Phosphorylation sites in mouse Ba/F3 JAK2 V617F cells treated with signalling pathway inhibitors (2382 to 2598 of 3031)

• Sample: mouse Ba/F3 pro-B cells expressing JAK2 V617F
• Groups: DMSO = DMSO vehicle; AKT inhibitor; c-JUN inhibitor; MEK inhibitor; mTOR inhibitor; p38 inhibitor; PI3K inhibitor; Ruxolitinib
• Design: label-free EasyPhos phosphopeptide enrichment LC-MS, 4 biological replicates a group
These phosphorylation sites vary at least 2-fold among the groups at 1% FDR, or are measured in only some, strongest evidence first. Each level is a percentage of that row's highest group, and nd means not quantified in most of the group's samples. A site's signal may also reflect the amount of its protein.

gene,site,accession,protein_name,DMSO,AKT inhibitor,c-JUN inhibitor,MEK inhibitor,mTOR inhibitor,p38 inhibitor,PI3K inhibitor,Ruxolitinib
Bltp3a,S1095,B2KF50,Bridge-like lipid transfer protein family member 3A,43,100,57,nd,nd,38,63,54
Jpt1,S79,P97825,Jupiter microtubule associated homolog 1,62,41,42,81,41,100,75,nd
Setd2,S324,E9Q5F9,Histone-lysine N-methyltransferase SETD2,40,49,100,51,59,68,69,66
Ppil4,S178,Q9CXG3,Peptidyl-prolyl cis-trans isomerase-like 4,100,70,61,77,54,83,43,83
Gse1,S828,Q3U3C9,Genetic suppressor element 1,47,100,65,52,46,57,67,61
Btaf1,S223,E9QAE3,B-TFIID TATA-box binding protein associated factor 1,60,62,99,43,53,nd,100,nd
Ubap2l,S513,Q80X50,Ubiquitin-associated protein 2-like,49,68,58,nd,63,57,39,100
Nherf1,S285,P70441,Na(+)/H(+) exchange regulatory cofactor NHE-RF1,56,65,100,47,70,39,85,65
Tax1bp1,S708,Q3UKC1,Tax1-binding protein 1 homolog,nd,nd,86,42,98,nd,100,80
Wasf2,S296,Q8BH43,Actin-binding protein WASF2,nd,94,38,nd,79,25,100,nd
Rsf1,S1347,E9Q4Y2,,48,45,100,49,80,43,59,46
Mcm2,S381,P97310,DNA replication licensing factor MCM2,97,69,84,100,69,60,48,50
Fsaf1,S106,Q8CIL4,40S small subunit processome assembly factor 1,76,42,49,53,41,62,52,100
Elac2,S191,Q80Y81,Zinc phosphodiesterase ELAC protein 2,67,49,45,93,41,47,100,67
Pcm1,T1847,Q9R0L6,Pericentriolar material 1 protein,96,49,71,95,49,100,63,72
Foxo3,S12,Q9WVH4,Forkhead box protein O3,70,100,nd,48,87,96,59,88
Samsn1,S38,P57725,SAM domain-containing protein SAMSN-1,79,53,45,100,47,73,49,61
Tut7,S1468,Q5BLK4,Terminal uridylyltransferase 7,75,59,30,36,60,75,100,nd
Eif4ebp1,T10,Q60876,Eukaryotic translation initiation factor 4E-binding protein 1,67,58,41,84,60,81,100,68
Lmna,S12,P48678,Prelamin-A/C,88,90,nd,42,75,100,73,nd
Srrm2,S1400,Q8BTI8,Serine/arginine repetitive matrix protein 2,88,73,69,66,44,68,62,100
Mki67,S1152,E9PVX6,Proliferation marker protein Ki-67,46,46,56,nd,64,58,100,54
Wdr62,S33,Q3U3T8,WD repeat-containing protein 62,85,95,65,54,100,71,43,87
Rybp,S123,Q8CCI5,RING1 and YY1-binding protein,70,61,48,nd,100,nd,85,72
Setdb1,S1042 and/or S1047,O88974,Histone-lysine N-methyltransferase SETDB1,nd,70,nd,79,nd,49,96,100
Rapgef1,S329,Q91ZZ2,CRK SH3-binding GNRP,68,47,44,76,100,58,39,nd
Dhfr,S108,P00375,Dihydrofolate reductase,nd,60,nd,47,nd,73,nd,100
Atm,S1987,Q62388,Serine-protein kinase ATM,nd,52,100,72,54,61,56,53
Baz1a,S1352,O88379,Bromodomain adjacent to zinc finger domain protein 1A,100,37,19,nd,34,45,30,42
Mast3,S943,Q3U214,Microtubule-associated serine/threonine-protein kinase 3,56,67,100,79,51,nd,83,90
Sptbn1,S2315,Q62261,"Spectrin beta chain, non-erythrocytic 1",61,50,42,86,43,68,100,70
Ncl,S577,P09405,Nucleolin,93,83,100,82,98,67,nd,43
Topors,S535 and/or S538,Q80Z37,E3 ubiquitin-protein ligase Topors,nd,42,100,nd,nd,nd,nd,nd
Ptbp1,S457,P17225,Polypyrimidine tract-binding protein 1,100,45,51,82,61,57,47,38
Eef2,T435,P58252,Elongation factor 2,62,47,100,62,69,51,59,39
Hdgf,S202,P51859,Hepatoma-derived growth factor,80,43,46,100,59,61,91,75
Rplp2,S79,P99027,Large ribosomal subunit protein P2,100,65,73,56,80,92,38,50
Q922C1,S380,Q922C1,Uncharacterized protein C19orf44 homolog,67,66,100,45,65,83,69,49
Hdgfl2,S149,Q3UMU9,Hepatoma-derived growth factor-related protein 2,62,87,78,100,77,17,nd,33
Anapc4,T781,Q91W96,Anaphase-promoting complex subunit 4,100,53,54,nd,48,64,37,53
Mier3,S122,Q3UHF3,Mesoderm induction early response protein 3,58,53,47,nd,51,46,56,100
Rps6ka1,S358,P18653,Ribosomal protein S6 kinase alpha-1,55,61,nd,nd,71,100,nd,49
Ppp1r12c,S411,Q3UMT1,Protein phosphatase 1 regulatory subunit 12C,nd,76,71,39,100,68,66,55
Znf131,S231,Q8K3J5,Zinc finger protein 131,75,56,nd,91,85,100,55,47
Mfap3,S274,Q922T2,Microfibril-associated glycoprotein 3,49,73,100,61,84,76,43,88
Nfic,S339,P70255,Nuclear factor 1 C-type,91,66,47,50,100,77,63,56
Canx,S52,P35564,Calnexin,73,100,45,73,75,63,66,nd
Usp4,S675,P35123,Ubiquitin carboxyl-terminal hydrolase 4,96,55,59,100,45,73,77,nd
Cds2,S20,Q99L43,Phosphatidate cytidylyltransferase 2,56,60,82,100,38,91,75,61
Gfi1b,S93,O70237,Zinc finger protein Gfi-1b,47,100,63,nd,94,64,68,48
Ppp1r35,S46,Q9D8C8,Protein phosphatase 1 regulatory subunit 35,73,56,53,60,100,71,67,38
Pcm1,S119,Q9R0L6,Pericentriolar material 1 protein,26,15,nd,100,nd,nd,nd,21
Incenp,S211,Q9WU62,Inner centromere protein,71,100,52,72,85,43,78,86
Nfatc2,S110,Q60591,"Nuclear factor of activated T-cells, cytoplasmic 2",47,54,52,53,57,47,100,45
Fbxl20,S421,Q9CZV8,F-box/LRR-repeat protein 20,86,100,61,79,81,67,49,nd
Spryd3,S339 and/or S343 and/or S346,E9Q9B3,SPRY domain containing 3,48,43,100,52,nd,71,47,nd
Plekha7,S478,Q3UIL6,Pleckstrin homology domain-containing family A member 7,nd,100,44,89,87,99,54,77
Aco2,S559,Q99KI0,"Aconitate hydratase, mitochondrial",nd,20,100,82,69,nd,85,nd
Rif1,S1387,Q6PR54,Telomere-associated protein RIF1,77,nd,55,100,66,60,54,46
Slc4a2,T148,P13808,Anion exchange protein 2,61,100,nd,37,67,80,nd,62
Retreg3,S436 and/or T440,Q9CQV4,Reticulophagy regulator 3,84,53,83,90,86,100,47,nd
Crtc3,S370,Q91X84,CREB-regulated transcription coactivator 3,86,79,78,94,96,100,53,43
Rps27,S11,Q6ZWU9,Small ribosomal subunit protein eS27,57,58,100,48,81,79,62,52
Phactr4,S335 and/or S337,Q501J7,Phosphatase and actin regulator 4,91,100,81,nd,82,54,45,49
Snd1,S426,Q78PY7,Staphylococcal nuclease domain-containing protein 1,55,66,100,74,81,46,51,69
Srrm2,S2070,Q8BTI8,Serine/arginine repetitive matrix protein 2,nd,48,100,47,nd,94,nd,42
Ccdc186,S745 and/or S748,Q8C9S4,Coiled-coil domain-containing protein 186,67,63,56,66,47,62,100,73
Ulk1,S622,O70405,Serine/threonine-protein kinase ULK1,46,65,100,83,92,42,52,52
Hnrnpul2,T163,Q00PI9,Heterogeneous nuclear ribonucleoprotein U-like protein 2,42,88,62,68,62,60,83,100
C2cd2l,S466,Q80X80,Phospholipid transfer protein C2CD2L,41,76,50,78,78,69,100,44
Abcf1,S103,Q6P542,ATP-binding cassette sub-family F member 1,64,74,100,65,84,45,52,82
Sos1,S1196,Q62245,Son of sevenless homolog 1,nd,52,100,39,59,nd,44,nd
Esco2,S41,Q8CIB9,N-acetyltransferase ESCO2,100,82,64,97,71,76,49,79
Csrnp1,S526,P59054,Cysteine/serine-rich nuclear protein 1,50,nd,46,nd,100,47,79,56
Bcl7b,S134,Q921K9,B-cell CLL/lymphoma 7 protein family member B,50,67,100,44,61,64,84,50
Dennd4c,Y268,A6H8H2,DENN domain-containing protein 4C,nd,38,nd,nd,nd,nd,100,nd
Akirin2,S21,B1AXD8,Akirin-2,43,73,71,41,87,83,100,81
Akap13,S856,E9Q394,A-kinase anchor protein 13,71,nd,99,17,91,nd,nd,100
Zdhhc5,S636,Q8VDZ4,Palmitoyltransferase ZDHHC5,41,nd,nd,nd,nd,nd,100,57
Sipa1l1,S1149,Q8C0T5,Signal-induced proliferation-associated 1-like protein 1,70,43,nd,85,56,100,49,57
Larp1,T503,Q6ZQ58,La-related protein 1,79,69,47,100,63,96,82,63
Clk3,S25 and/or S27,O35492,Dual specificity protein kinase CLK3,51,64,100,63,nd,75,nd,33
Otud4,S1005,B2RRE7,OTU domain-containing protein 4,79,53,71,56,100,50,75,57
Trpm7,S1506,Q923J1,Transient receptor potential cation channel subfamily M member 7,50,63,65,63,72,74,100,47
Tbc1d10b,S129,Q8BHL3,TBC1 domain family member 10B,nd,nd,nd,63,43,100,75,45
Pom121,S349,Q8K3Z9,Nuclear envelope pore membrane protein POM 121,76,84,nd,72,87,39,84,100
Rab11fip1,S282,Q9D620,Rab11 family-interacting protein 1,nd,71,53,nd,99,100,65,24
Atp8a1,S29,P70704,Phospholipid-transporting ATPase IA,42,77,100,59,76,56,43,50
Mcm6,S704,P97311,DNA replication licensing factor MCM6,57,100,43,65,44,62,68,99
Rbl2,S1134,Q64700,Retinoblastoma-like protein 2,96,88,81,100,39,nd,nd,nd
Nfatc2ip,S79 and/or S81,O09130,NFATC2-interacting protein,48,63,47,51,45,59,100,88
Cluap1,S409,Q8R3P7,Clusterin-associated protein 1,nd,95,nd,100,100,86,95,44
Hirip3,S398,Q8BLH7,HIRA-interacting protein 3,89,48,96,84,69,84,100,65
Kansl3,S511,A2RSY1,KAT8 regulatory NSL complex subunit 3,84,69,73,41,100,75,95,82
Palm,S345,Q9Z0P4,Paralemmin-1,92,56,nd,96,100,59,48,70
P2ry1,T358 and/or S363,P49650,P2Y purinoceptor 1,61,87,49,nd,97,75,100,86
Prkra,S22,Q9WTX2,Interferon-inducible double-stranded RNA-dependent protein kinase activator A,nd,86,nd,72,67,46,92,100
Phldb1,S445,Q6PDH0,Pleckstrin homology-like domain family B member 1,91,61,100,80,74,81,76,43
Ostm1,T328,Q8BGT0,Osteopetrosis-associated transmembrane protein 1,24,nd,29,30,35,nd,54,100
Brd4,S602,Q9ESU6,Bromodomain-containing protein 4,52,48,100,51,65,39,60,nd
Usp36,S923,B1AQJ2,Ubiquitin carboxyl-terminal hydrolase 36,49,72,100,nd,79,84,60,76
Top2a,S1470,Q01320,DNA topoisomerase 2-alpha,44,89,100,nd,71,83,97,nd
Ddx24,S170,Q9ESV0,ATP-dependent RNA helicase DDX24,100,nd,nd,nd,nd,51,63,nd
Top2b,T1562,Q64511,DNA topoisomerase 2-beta,nd,100,nd,41,nd,nd,70,nd
Marf1,S711,Q8BJ34,Meiosis regulator and mRNA stability factor 1,nd,78,48,nd,nd,85,100,77
Mdc1,T1290,Q5PSV9,Mediator of DNA damage checkpoint protein 1,56,100,73,59,61,49,77,56
Tle4,S250,Q62441,Transducin-like enhancer protein 4,48,nd,nd,61,nd,59,47,100
Ep300,S1037,B2RWS6,Histone acetyltransferase p300,nd,62,78,42,57,nd,100,51
Brd8,S652,Q8R3B7,Bromodomain-containing protein 8,46,100,56,62,72,72,52,56
Atp2b1,S1178,G5E829,Plasma membrane calcium-transporting ATPase 1,80,78,100,81,47,50,73,83
Leo1,S295,Q5XJE5,RNA polymerase-associated protein LEO1,58,66,76,52,55,45,71,100
Rsf1,S608,E9Q4Y2,,100,63,86,50,63,67,54,67
Pecam1,S638,Q08481,Platelet endothelial cell adhesion molecule,nd,70,83,nd,100,69,41,nd
Flcn,S62,Q8QZS3,Folliculin,60,56,48,100,57,87,81,58
Htatsf1,S441,Q8BGC0,17S U2 SnRNP complex component HTATSF1,65,44,76,69,53,55,100,52
Rspry1,S50,Q8BVR6,RING finger and SPRY domain-containing protein 1,75,79,48,62,52,81,100,55
Srrm2,S1537,Q8BTI8,Serine/arginine repetitive matrix protein 2,54,nd,nd,nd,35,nd,100,nd
Chd1,S1619,P40201,Chromodomain-helicase-DNA-binding protein 1,49,56,nd,nd,nd,70,100,44
Yju2,S309,Q9D6J3,Splicing factor YJU2,77,80,67,100,70,69,50,71
Rsf1,S1262,E9Q4Y2,,48,51,nd,57,nd,46,100,81
Upf1,S1102 and/or S1105,Q9EPU0,Regulator of nonsense transcripts 1,82,83,40,90,68,61,53,100
Bard1,S543,O70445,BRCA1-associated RING domain protein 1,65,nd,53,nd,45,nd,56,100
Cyld,S414 and/or S418,Q80TQ2,Ubiquitin carboxyl-terminal hydrolase CYLD,63,77,100,49,71,58,69,68
Bptf,S1133,A2A654,Bromodomain PHD finger transcription factor,56,64,100,65,49,80,71,45
Mcm5,S605,P49718,DNA replication licensing factor MCM5,57,72,100,73,74,66,49,42
Arfip2,S76,Q8K221,Arfaptin-2,93,100,48,63,15,23,18,nd
Dcaf5,S631,Q80T85,DDB1- and CUL4-associated factor 5,96,100,88,40,64,65,49,74
Tox4,S178,Q8BU11,TOX high mobility group box family member 4,49,55,51,61,48,60,100,56
Myo9b,S1327,Q9QY06,Unconventional myosin-IXb,59,85,52,80,55,100,40,66
Ddx21,T114,Q9JIK5,Nucleolar RNA helicase 2,49,81,74,87,100,66,68,42
Pgk1,S203,P09411,Phosphoglycerate kinase 1,93,87,44,100,70,85,51,93
Znf687,S228,Q9D2D7,Zinc finger protein 687,100,nd,41,49,nd,nd,nd,nd
Pds5b,S1360,Q4VA53,Sister chromatid cohesion protein PDS5 homolog B,40,72,100,73,47,83,74,71
Rbm14,S623,Q8C2Q3,RNA-binding protein 14,49,94,90,100,99,65,69,95
Zc3hav1,S564,Q3UPF5,Zinc finger CCCH-type antiviral protein 1,nd,45,100,88,93,nd,51,nd
Btf3,S199,Q64152,Transcription factor BTF3,54,66,50,nd,65,69,87,100
Plec,S4392,Q9QXS1,Plectin,67,51,nd,63,50,42,51,100
Clic1,S156,Q9Z1Q5,Chloride intracellular channel protein 1,71,nd,100,87,86,66,41,50
Arid5a,S32,Q3U108,AT-rich interactive domain-containing protein 5A,nd,75,89,82,100,44,94,51
Pi4ka,S259,E9Q3L2,Phosphatidylinositol 4-kinase alpha,nd,62,nd,48,64,nd,100,62
Nherf1,T288,P70441,Na(+)/H(+) exchange regulatory cofactor NHE-RF1,63,95,96,49,71,40,100,92
Trip12,S1063,G5E870,E3 ubiquitin-protein ligase TRIP12,55,15,83,nd,83,nd,100,35
Cep170b,S1347,Q80U49,Centrosomal protein of 170 kDa protein B,82,91,65,75,100,85,64,44
Mettl22,S120,Q8R1C6,Methyltransferase-like protein 22,51,72,nd,100,46,56,nd,62
Lrrfip2,S123,Q91WK0,Leucine-rich repeat flightless-interacting protein 2,69,100,nd,nd,63,42,77,nd
Mybl2,S411,P48972,Myb-related protein B,40,nd,41,nd,59,45,100,82
Larp2,S60,Q8R3F0,,75,66,73,81,64,78,100,49
Vps4a,S97,Q8VEJ9,Vacuolar protein sorting-associated protein 4A,100,41,60,72,51,47,70,58
Mki67,S2779,E9PVX6,Proliferation marker protein Ki-67,100,nd,44,nd,77,60,nd,nd
Chaf1b,T439,Q9D0N7,Chromatin assembly factor 1 subunit B,nd,75,nd,nd,nd,41,nd,100
Rapgef1,S364,Q91ZZ2,CRK SH3-binding GNRP,nd,95,98,84,64,45,100,nd
Nsmce4a,S375,G3XA30,Non-structural maintenance of chromosomes element 4,46,93,100,51,43,65,47,93
Nt5c3a,S273,Q9D020,Cytosolic 5'-nucleotidase 3A,65,83,100,82,85,94,44,77
Top2b,S1513,Q64511,DNA topoisomerase 2-beta,67,77,47,98,67,55,52,100
Recql4,S256,Q75NR7,ATP-dependent DNA helicase Q4,86,96,49,75,41,49,60,100
Ikzf2,S433,P81183,Zinc finger protein Helios,99,62,54,62,51,100,46,77
Cit,S439,P49025,Citron Rho-interacting kinase,100,48,53,72,nd,54,68,nd
Kat7,T130,Q5SVQ0,Histone acetyltransferase KAT7,68,68,75,42,73,76,100,94
Tbc1d10a,S407,P58802,TBC1 domain family member 10A,100,78,50,73,69,75,64,47
Ptma,T8,P26350,Prothymosin alpha,100,66,42,68,93,94,65,98
Ralgapa1,T1001,Q6GYP7,Ral GTPase-activating protein subunit alpha-1,86,50,nd,100,nd,53,59,75
Dock10,S1261,Q8BZN6,Dedicator of cytokinesis protein 10,49,65,nd,nd,100,62,nd,41
Nup133,S488,Q8R0G9,Nuclear pore complex protein Nup133,100,44,78,48,75,66,42,98
Dnttip1,S160,Q99LB0,Deoxynucleotidyltransferase terminal-interacting protein 1,nd,40,nd,100,31,62,nd,57
Sec16a,S2058,E9QAT4,Protein transport protein Sec16A,75,92,42,57,84,63,100,82
Sptbn1,S2339,Q62261,"Spectrin beta chain, non-erythrocytic 1",100,65,nd,51,53,100,72,58
Chd1,S1690,P40201,Chromodomain-helicase-DNA-binding protein 1,70,62,56,67,69,100,60,44
Zc3h18,S45,Q0P678,Zinc finger CCCH domain-containing protein 18,49,52,100,58,72,70,79,55
Mapk3,T203 and/or Y205,Q63844,Mitogen-activated protein kinase 3,nd,50,nd,nd,62,100,nd,nd
Eif2s2,S151,Q99L45,Eukaryotic translation initiation factor 2 subunit 2,97,52,42,50,46,65,100,69
Ttc7b,S677,E9Q6P5,Tetratricopeptide repeat protein 7B,62,85,91,100,80,73,43,93
Mapkapk2,S16,P49138,MAP kinase-activated protein kinase 2,41,65,100,nd,48,nd,46,63
Osbp,S377,Q3B7Z2,Oxysterol-binding protein 1,66,99,61,49,87,80,52,100
Smarcad1,S96 and/or S97,Q04692,SWI/SNF-related matrix-associated actin-dependent regulator of chromatin subfamily A containing DEAD/H box 1,63,50,75,100,86,64,54,51
Slx4,S447,Q6P1D7,Structure-specific endonuclease subunit SLX4,100,46,50,74,48,66,nd,84
Bnip2,S114,O54940,BCL2/adenovirus E1B 19 kDa protein-interacting protein 2,86,58,44,59,nd,53,100,49
Eaf1,S104 and/or S105,Q9D4C5,ELL-associated factor 1,50,68,nd,nd,nd,66,100,nd
Yju2,S312,Q9D6J3,Splicing factor YJU2,77,80,67,100,70,69,50,71
Supt16h,S979,Q920B9,FACT complex subunit SPT16,47,80,57,62,50,66,87,100
Nktr,S1139,P30415,NK-tumor recognition protein,100,69,69,92,44,76,58,61
Slc33a1,S42,Q99J27,Acetyl-coenzyme A transporter 1,79,96,100,48,74,71,95,55
Hlcs,S73,Q920N2,Biotin--protein ligase,nd,nd,53,100,63,nd,76,52
Rpl30,S10,P62889,Large ribosomal subunit protein eL30,93,49,100,88,72,71,73,91
Nat10,S934,Q8K224,RNA cytidine acetyltransferase,55,nd,100,nd,65,nd,50,48
Bms1,S573,Q6PGF5,"BMS1 homolog, ribosome assembly protein (Yeast)",100,45,74,50,56,73,58,100
Zcchc8,T495,Q9CYA6,Zinc finger CCHC domain-containing protein 8,66,96,91,64,53,46,100,75
Brwd1,S1751,Q921C3,Bromodomain and WD repeat-containing protein 1,48,53,50,50,56,74,100,60
Znf318,T2189,Q99PP2,Zinc finger protein 318,51,59,65,60,56,67,100,49
Srgap2,S209,Q91Z67,SLIT-ROBO Rho GTPase-activating protein 2,30,nd,30,nd,31,nd,100,nd
Zc3h18,S600 and/or S609,Q0P678,Zinc finger CCCH domain-containing protein 18,nd,81,nd,46,nd,100,nd,nd
Ctdp1,S730,Q7TSG2,RNA polymerase II subunit A C-terminal domain phosphatase,100,43,88,93,91,43,nd,nd
Rmdn3,S46,Q3UJU9,Regulator of microtubule dynamics protein 3,78,89,64,100,85,74,49,89
Foxk1,S87,P42128,Forkhead box protein K1,100,nd,66,90,64,nd,51,54
Hax1,S190,O35387,HCLS1-associated protein X-1,nd,100,69,75,80,73,49,52
Pml,S609,Q60953,Protein PML,49,nd,82,nd,63,60,48,100
Sec16a,S2053,E9QAT4,Protein transport protein Sec16A,75,92,42,57,84,62,100,82
Myo9b,S1992,Q9QY06,Unconventional myosin-IXb,82,nd,nd,nd,88,100,nd,44
H3c1,S29,P68433,Histone H3.1,69,55,nd,57,61,100,95,60
Micall1,S628,Q8BGT6,MICAL-like protein 1,75,59,100,49,70,64,55,50
Fcgr1,S347,P26151,High affinity immunoglobulin gamma Fc receptor I,85,100,nd,78,64,56,48,80
Pa2g4,S2,P50580,Proliferation-associated protein 2G4,71,71,100,47,79,56,67,84
Brwd1,S1752,Q921C3,Bromodomain and WD repeat-containing protein 1,48,53,56,50,56,74,100,60
Acss2,S263,Q9QXG4,"Acetyl-coenzyme A synthetase, cytoplasmic",67,91,48,78,64,68,70,100
Cenpu,S182,Q8C4M7,Centromere protein U,67,100,58,50,73,59,72,63
Ccdc86,S190,Q9JJ89,Coiled-coil domain-containing protein 86,68,26,73,nd,61,34,nd,100
Ttc7b,S678,E9Q6P5,Tetratricopeptide repeat protein 7B,65,89,95,90,84,77,45,100
Phactr4,S334,Q501J7,Phosphatase and actin regulator 4,86,100,77,nd,77,55,43,46
Pkn1,S920,P70268,Serine/threonine-protein kinase N1,81,70,100,51,73,64,50,75
Mast3,S363,Q3U214,Microtubule-associated serine/threonine-protein kinase 3,nd,62,100,nd,74,70,nd,79
Zdhhc5,S380,Q8VDZ4,Palmitoyltransferase ZDHHC5,75,63,67,100,64,76,47,70
Dnajc6,S591,Q80TZ3,Auxilin,nd,nd,68,nd,100,nd,nd,nd
Cep170,S222 and/or S226,Q6A065,Centrosomal protein of 170 kDa,nd,nd,nd,100,92,48,86,61
Trappc9,S953,Q3U0M1,Trafficking protein particle complex subunit 9,68,70,100,48,80,68,61,86
Bltp1,S1301 and/or S1305,A2AAE1,Bridge-like lipid transfer protein family member 1,67,61,50,65,75,86,100,65
Srrt,S4,Q99MR6,Serrate RNA effector molecule homolog,75,72,61,100,50,74,73,63
Clasp2,S322,Q8BRT1,CLIP-associating protein 2,53,60,nd,55,53,45,100,52
Rbm15b,S107,Q6PHZ5,Putative RNA-binding protein 15B,67,70,78,90,57,86,100,49